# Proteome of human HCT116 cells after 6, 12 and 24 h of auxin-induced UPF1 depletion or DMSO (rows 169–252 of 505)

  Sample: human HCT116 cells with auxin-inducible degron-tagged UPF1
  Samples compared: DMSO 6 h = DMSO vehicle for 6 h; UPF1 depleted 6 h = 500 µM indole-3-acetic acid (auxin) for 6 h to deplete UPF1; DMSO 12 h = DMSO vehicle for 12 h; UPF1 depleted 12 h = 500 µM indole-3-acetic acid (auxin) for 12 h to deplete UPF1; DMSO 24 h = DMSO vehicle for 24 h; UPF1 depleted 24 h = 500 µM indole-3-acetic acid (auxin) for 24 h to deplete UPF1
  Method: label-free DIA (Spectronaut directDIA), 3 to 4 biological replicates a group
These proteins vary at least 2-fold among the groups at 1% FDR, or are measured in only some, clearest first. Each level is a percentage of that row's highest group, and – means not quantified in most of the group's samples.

  FSTL1 — DMSO 6 h = 100, UPF1 depleted 6 h = 73, DMSO 12 h = 72, UPF1 depleted 12 h = 41, DMSO 24 h = 92, UPF1 depleted 24 h = 32
  EPPK1 — DMSO 6 h = 98, UPF1 depleted 6 h = 100, DMSO 12 h = 67, UPF1 depleted 12 h = 56, DMSO 24 h = 67, UPF1 depleted 24 h = 49
  FAR1 — DMSO 6 h = 98, UPF1 depleted 6 h = 100, DMSO 12 h = 71, UPF1 depleted 12 h = 54, DMSO 24 h = 89, UPF1 depleted 24 h = 42
  WHR1 — DMSO 6 h = 38, UPF1 depleted 6 h = 55, DMSO 12 h = 37, UPF1 depleted 12 h = 78, DMSO 24 h = 33, UPF1 depleted 24 h = 100
  CDAN1 — DMSO 6 h = 40, UPF1 depleted 6 h = 56, DMSO 12 h = 49, UPF1 depleted 12 h = 76, DMSO 24 h = 44, UPF1 depleted 24 h = 100
  TYMS — DMSO 6 h = 87, UPF1 depleted 6 h = 88, DMSO 12 h = 100, UPF1 depleted 12 h = 82, DMSO 24 h = 91, UPF1 depleted 24 h = 42
  UGCG — DMSO 6 h = 100, UPF1 depleted 6 h = 81, DMSO 12 h = 53, UPF1 depleted 12 h = 39, DMSO 24 h = 42, UPF1 depleted 24 h = 35
  DAP — DMSO 6 h = 28, UPF1 depleted 6 h = 37, DMSO 12 h = 46, UPF1 depleted 12 h = 64, DMSO 24 h = 41, UPF1 depleted 24 h = 100
  GLUL — DMSO 6 h = 43, UPF1 depleted 6 h = 40, DMSO 12 h = 47, UPF1 depleted 12 h = 59, DMSO 24 h = 42, UPF1 depleted 24 h = 100
  ABHD14B — DMSO 6 h = 45, UPF1 depleted 6 h = 44, DMSO 12 h = 65, UPF1 depleted 12 h = 72, DMSO 24 h = 52, UPF1 depleted 24 h = 100
  KLF5 — DMSO 6 h = 91, UPF1 depleted 6 h = 100, DMSO 12 h = 52, UPF1 depleted 12 h = 48, DMSO 24 h = 38, UPF1 depleted 24 h = 53
  NR4A2 — DMSO 6 h = 68, UPF1 depleted 6 h = 100, DMSO 12 h = 61, UPF1 depleted 12 h = 72, DMSO 24 h = 37, UPF1 depleted 24 h = 48
  RHOBTB3 — DMSO 6 h = 80, UPF1 depleted 6 h = 64, DMSO 12 h = 79, UPF1 depleted 12 h = 44, DMSO 24 h = 100, UPF1 depleted 24 h = 44
  HLA-E — DMSO 6 h = 51, UPF1 depleted 6 h = 65, DMSO 12 h = 42, UPF1 depleted 12 h = 54, DMSO 24 h = 48, UPF1 depleted 24 h = 100
  LRFN1 — DMSO 6 h = 88, UPF1 depleted 6 h = 76, DMSO 12 h = 86, UPF1 depleted 12 h = 61, DMSO 24 h = 100, UPF1 depleted 24 h = 27
  DEPDC1 — DMSO 6 h = 94, UPF1 depleted 6 h = 71, DMSO 12 h = 100, UPF1 depleted 12 h = 66, DMSO 24 h = 99, UPF1 depleted 24 h = 36
  CEBPB — DMSO 6 h = 41, UPF1 depleted 6 h = 51, DMSO 12 h = 40, UPF1 depleted 12 h = 66, DMSO 24 h = 50, UPF1 depleted 24 h = 100
  NISCH — DMSO 6 h = 48, UPF1 depleted 6 h = 60, DMSO 12 h = 48, UPF1 depleted 12 h = 84, DMSO 24 h = 44, UPF1 depleted 24 h = 100
  AARS2 — DMSO 6 h = 50, UPF1 depleted 6 h = 56, DMSO 12 h = 46, UPF1 depleted 12 h = 63, DMSO 24 h = 57, UPF1 depleted 24 h = 100
  MPV17L2 — DMSO 6 h = 45, UPF1 depleted 6 h = 47, DMSO 12 h = 43, UPF1 depleted 12 h = 58, DMSO 24 h = 49, UPF1 depleted 24 h = 100
  SH2D3A — DMSO 6 h = 44, UPF1 depleted 6 h = 58, DMSO 12 h = 50, UPF1 depleted 12 h = 76, DMSO 24 h = 45, UPF1 depleted 24 h = 100
  SEMA7A — DMSO 6 h = 97, UPF1 depleted 6 h = 100, DMSO 12 h = 52, UPF1 depleted 12 h = 47, DMSO 24 h = 50, UPF1 depleted 24 h = 67
  SMARCAD1 — DMSO 6 h = 100, UPF1 depleted 6 h = 99, DMSO 12 h = 81, UPF1 depleted 12 h = 69, DMSO 24 h = 69, UPF1 depleted 24 h = 46
  AP5Z1 — DMSO 6 h = 43, UPF1 depleted 6 h = 59, DMSO 12 h = 45, UPF1 depleted 12 h = 100, DMSO 24 h = 39, UPF1 depleted 24 h = 79
  FOSL1 — DMSO 6 h = 89, UPF1 depleted 6 h = 100, DMSO 12 h = 63, UPF1 depleted 12 h = 69, DMSO 24 h = 42, UPF1 depleted 24 h = 71
  S100A11 — DMSO 6 h = 48, UPF1 depleted 6 h = 47, DMSO 12 h = 80, UPF1 depleted 12 h = 84, DMSO 24 h = 64, UPF1 depleted 24 h = 100
  TYSND1 — DMSO 6 h = 46, UPF1 depleted 6 h = 50, DMSO 12 h = 40, UPF1 depleted 12 h = 55, DMSO 24 h = 48, UPF1 depleted 24 h = 100
  FOXO3 — DMSO 6 h = 47, UPF1 depleted 6 h = 57, DMSO 12 h = 56, UPF1 depleted 12 h = 76, DMSO 24 h = 38, UPF1 depleted 24 h = 100
  ANKS3 — DMSO 6 h = 32, UPF1 depleted 6 h = 53, DMSO 12 h = 42, UPF1 depleted 12 h = 85, DMSO 24 h = 28, UPF1 depleted 24 h = 100
  CEP95 — DMSO 6 h = 50, UPF1 depleted 6 h = 72, DMSO 12 h = 48, UPF1 depleted 12 h = 100, DMSO 24 h = 43, UPF1 depleted 24 h = 68
  BLVRB — DMSO 6 h = 43, UPF1 depleted 6 h = 43, DMSO 12 h = 57, UPF1 depleted 12 h = 65, DMSO 24 h = 49, UPF1 depleted 24 h = 100
  CUEDC2 — DMSO 6 h = 79, UPF1 depleted 6 h = 79, DMSO 12 h = 100, UPF1 depleted 12 h = 78, DMSO 24 h = 80, UPF1 depleted 24 h = 38
  GPC4 — DMSO 6 h = 92, UPF1 depleted 6 h = 81, DMSO 12 h = 75, UPF1 depleted 12 h = 59, DMSO 24 h = 100, UPF1 depleted 24 h = 47
  ATAD5 — DMSO 6 h = 55, UPF1 depleted 6 h = 100, DMSO 12 h = 44, UPF1 depleted 12 h = 93, DMSO 24 h = 55, UPF1 depleted 24 h = 86
  RIOK3 — DMSO 6 h = 40, UPF1 depleted 6 h = 61, DMSO 12 h = 46, UPF1 depleted 12 h = 84, DMSO 24 h = 39, UPF1 depleted 24 h = 100
  TMC4 — DMSO 6 h = 45, UPF1 depleted 6 h = 54, DMSO 12 h = 44, UPF1 depleted 12 h = 55, DMSO 24 h = 42, UPF1 depleted 24 h = 100
  NR2F1 — DMSO 6 h = 100, UPF1 depleted 6 h = 93, DMSO 12 h = 83, UPF1 depleted 12 h = 56, DMSO 24 h = 87, UPF1 depleted 24 h = 42
  SMG5 — DMSO 6 h = 48, UPF1 depleted 6 h = 56, DMSO 12 h = 48, UPF1 depleted 12 h = 87, DMSO 24 h = 46, UPF1 depleted 24 h = 100
  CRIM1 — DMSO 6 h = 81, UPF1 depleted 6 h = 100, DMSO 12 h = 39, UPF1 depleted 12 h = 43, DMSO 24 h = 46, UPF1 depleted 24 h = 46
  NT5DC2 — DMSO 6 h = 100, UPF1 depleted 6 h = 86, DMSO 12 h = 81, UPF1 depleted 12 h = 63, DMSO 24 h = 95, UPF1 depleted 24 h = 47
  SSX2IP — DMSO 6 h = 96, UPF1 depleted 6 h = 84, DMSO 12 h = 100, UPF1 depleted 12 h = 81, DMSO 24 h = 84, UPF1 depleted 24 h = 44
  MRFAP1L2 — DMSO 6 h = 35, UPF1 depleted 6 h = 47, DMSO 12 h = 49, UPF1 depleted 12 h = 90, DMSO 24 h = 43, UPF1 depleted 24 h = 100
  AEN — DMSO 6 h = 81, UPF1 depleted 6 h = 100, DMSO 12 h = 39, UPF1 depleted 12 h = 48, DMSO 24 h = 34, UPF1 depleted 24 h = 65
  CLCC1 — DMSO 6 h = 48, UPF1 depleted 6 h = 55, DMSO 12 h = 45, UPF1 depleted 12 h = 63, DMSO 24 h = 53, UPF1 depleted 24 h = 100
  YY1AP1 — DMSO 6 h = 100, UPF1 depleted 6 h = 74, DMSO 12 h = 78, UPF1 depleted 12 h = 46, DMSO 24 h = 70, UPF1 depleted 24 h = 27
  SLC1A4 — DMSO 6 h = 44, UPF1 depleted 6 h = 49, DMSO 12 h = 38, UPF1 depleted 12 h = 54, DMSO 24 h = 45, UPF1 depleted 24 h = 100
  RBCK1 — DMSO 6 h = 39, UPF1 depleted 6 h = 42, DMSO 12 h = 51, UPF1 depleted 12 h = 75, DMSO 24 h = 43, UPF1 depleted 24 h = 100
  MYC — DMSO 6 h = 93, UPF1 depleted 6 h = 100, DMSO 12 h = 49, UPF1 depleted 12 h = 49, DMSO 24 h = 42, UPF1 depleted 24 h = 53
  PDCD4 — DMSO 6 h = 45, UPF1 depleted 6 h = 50, DMSO 12 h = 59, UPF1 depleted 12 h = 84, DMSO 24 h = 59, UPF1 depleted 24 h = 100
  ZNF217 — DMSO 6 h = 100, UPF1 depleted 6 h = 84, DMSO 12 h = 62, UPF1 depleted 12 h = 45, DMSO 24 h = 64, UPF1 depleted 24 h = 40
  SPA17 — DMSO 6 h = 94, UPF1 depleted 6 h = 82, DMSO 12 h = 97, UPF1 depleted 12 h = 81, DMSO 24 h = 100, UPF1 depleted 24 h = 32
  CHST12 — DMSO 6 h = 89, UPF1 depleted 6 h = 79, DMSO 12 h = 83, UPF1 depleted 12 h = 53, DMSO 24 h = 100, UPF1 depleted 24 h = 32
  DHCR7 — DMSO 6 h = 58, UPF1 depleted 6 h = 61, DMSO 12 h = 48, UPF1 depleted 12 h = 65, DMSO 24 h = 52, UPF1 depleted 24 h = 100
  CCDC186 — DMSO 6 h = 45, UPF1 depleted 6 h = 52, DMSO 12 h = 55, UPF1 depleted 12 h = 78, DMSO 24 h = 46, UPF1 depleted 24 h = 100
  CRELD1 — DMSO 6 h = 49, UPF1 depleted 6 h = 49, DMSO 12 h = 45, UPF1 depleted 12 h = 62, DMSO 24 h = 54, UPF1 depleted 24 h = 100
  ATP13A3 — DMSO 6 h = 100, UPF1 depleted 6 h = 89, DMSO 12 h = 89, UPF1 depleted 12 h = 67, DMSO 24 h = 98, UPF1 depleted 24 h = 48
  ZIC2 — DMSO 6 h = 84, UPF1 depleted 6 h = 42, DMSO 12 h = 91, UPF1 depleted 12 h = 42, DMSO 24 h = 100, UPF1 depleted 24 h = 38
  AIFM2 — DMSO 6 h = 45, UPF1 depleted 6 h = 50, DMSO 12 h = 48, UPF1 depleted 12 h = 63, DMSO 24 h = 47, UPF1 depleted 24 h = 100
  CIT — DMSO 6 h = 95, UPF1 depleted 6 h = 100, DMSO 12 h = 79, UPF1 depleted 12 h = 83, DMSO 24 h = 86, UPF1 depleted 24 h = 48
  PHF20L1 — DMSO 6 h = 50, UPF1 depleted 6 h = 64, DMSO 12 h = 44, UPF1 depleted 12 h = 75, DMSO 24 h = 49, UPF1 depleted 24 h = 100
  CCNB2 — DMSO 6 h = 99, UPF1 depleted 6 h = 99, DMSO 12 h = 100, UPF1 depleted 12 h = 61, DMSO 24 h = 95, UPF1 depleted 24 h = 45
  B3GNT3 — DMSO 6 h = 47, UPF1 depleted 6 h = 51, DMSO 12 h = 46, UPF1 depleted 12 h = 46, DMSO 24 h = 53, UPF1 depleted 24 h = 100
  NAT9 — DMSO 6 h = 26, UPF1 depleted 6 h = 47, DMSO 12 h = 31, UPF1 depleted 12 h = 84, DMSO 24 h = 35, UPF1 depleted 24 h = 100
  PLOD2 — DMSO 6 h = 97, UPF1 depleted 6 h = 89, DMSO 12 h = 80, UPF1 depleted 12 h = 64, DMSO 24 h = 100, UPF1 depleted 24 h = 46
  FOSL2 — DMSO 6 h = 87, UPF1 depleted 6 h = 100, DMSO 12 h = 41, UPF1 depleted 12 h = 58, DMSO 24 h = 41, UPF1 depleted 24 h = 62
  ACSS2 — DMSO 6 h = 45, UPF1 depleted 6 h = 48, DMSO 12 h = 68, UPF1 depleted 12 h = 78, DMSO 24 h = 52, UPF1 depleted 24 h = 100
  SC5D — DMSO 6 h = 46, UPF1 depleted 6 h = 56, DMSO 12 h = 34, UPF1 depleted 12 h = 63, DMSO 24 h = 35, UPF1 depleted 24 h = 100
  C11orf68 — DMSO 6 h = 45, UPF1 depleted 6 h = 49, DMSO 12 h = 59, UPF1 depleted 12 h = 69, DMSO 24 h = 55, UPF1 depleted 24 h = 100
  PSMC3IP — DMSO 6 h = 45, UPF1 depleted 6 h = 66, DMSO 12 h = 51, UPF1 depleted 12 h = 100, DMSO 24 h = 44, UPF1 depleted 24 h = 86
  RFFL — DMSO 6 h = 44, UPF1 depleted 6 h = 50, DMSO 12 h = 46, UPF1 depleted 12 h = 62, DMSO 24 h = 47, UPF1 depleted 24 h = 100
  MAN1A1 — DMSO 6 h = 100, UPF1 depleted 6 h = 87, DMSO 12 h = 68, UPF1 depleted 12 h = 57, DMSO 24 h = 86, UPF1 depleted 24 h = 41
  SPPL2B — DMSO 6 h = 50, UPF1 depleted 6 h = 60, DMSO 12 h = 40, UPF1 depleted 12 h = 74, DMSO 24 h = 46, UPF1 depleted 24 h = 100
  KDM5A — DMSO 6 h = 48, UPF1 depleted 6 h = 75, DMSO 12 h = 45, UPF1 depleted 12 h = 88, DMSO 24 h = 48, UPF1 depleted 24 h = 100
  MAFG — DMSO 6 h = 54, UPF1 depleted 6 h = 72, DMSO 12 h = 46, UPF1 depleted 12 h = 71, DMSO 24 h = 55, UPF1 depleted 24 h = 100
  IRS2 — DMSO 6 h = 48, UPF1 depleted 6 h = 55, DMSO 12 h = 52, UPF1 depleted 12 h = 65, DMSO 24 h = 44, UPF1 depleted 24 h = 100
  DONSON — DMSO 6 h = 90, UPF1 depleted 6 h = 100, DMSO 12 h = 88, UPF1 depleted 12 h = 76, DMSO 24 h = 81, UPF1 depleted 24 h = 44
  TEP1 — DMSO 6 h = 39, UPF1 depleted 6 h = 80, DMSO 12 h = 31, UPF1 depleted 12 h = 98, DMSO 24 h = 42, UPF1 depleted 24 h = 100
  CIBAR1 — DMSO 6 h = 95, UPF1 depleted 6 h = 81, DMSO 12 h = 100, UPF1 depleted 12 h = 70, DMSO 24 h = 95, UPF1 depleted 24 h = 46
  PPCDC — DMSO 6 h = 45, UPF1 depleted 6 h = 52, DMSO 12 h = 57, UPF1 depleted 12 h = 77, DMSO 24 h = 48, UPF1 depleted 24 h = 100
  PFKFB4 — DMSO 6 h = 32, UPF1 depleted 6 h = 39, DMSO 12 h = 48, UPF1 depleted 12 h = 83, DMSO 24 h = 35, UPF1 depleted 24 h = 100
  PRKAB2 — DMSO 6 h = 42, UPF1 depleted 6 h = 56, DMSO 12 h = 47, UPF1 depleted 12 h = 73, DMSO 24 h = 41, UPF1 depleted 24 h = 100
  KLF2 — DMSO 6 h = 36, UPF1 depleted 6 h = 35, DMSO 12 h = 39, UPF1 depleted 12 h = 73, DMSO 24 h = 47, UPF1 depleted 24 h = 100
  SERINC1 — DMSO 6 h = 51, UPF1 depleted 6 h = 63, DMSO 12 h = 44, UPF1 depleted 12 h = 68, DMSO 24 h = 46, UPF1 depleted 24 h = 100
  KANK2 — DMSO 6 h = 85, UPF1 depleted 6 h = 85, DMSO 12 h = 84, UPF1 depleted 12 h = 66, DMSO 24 h = 100, UPF1 depleted 24 h = 47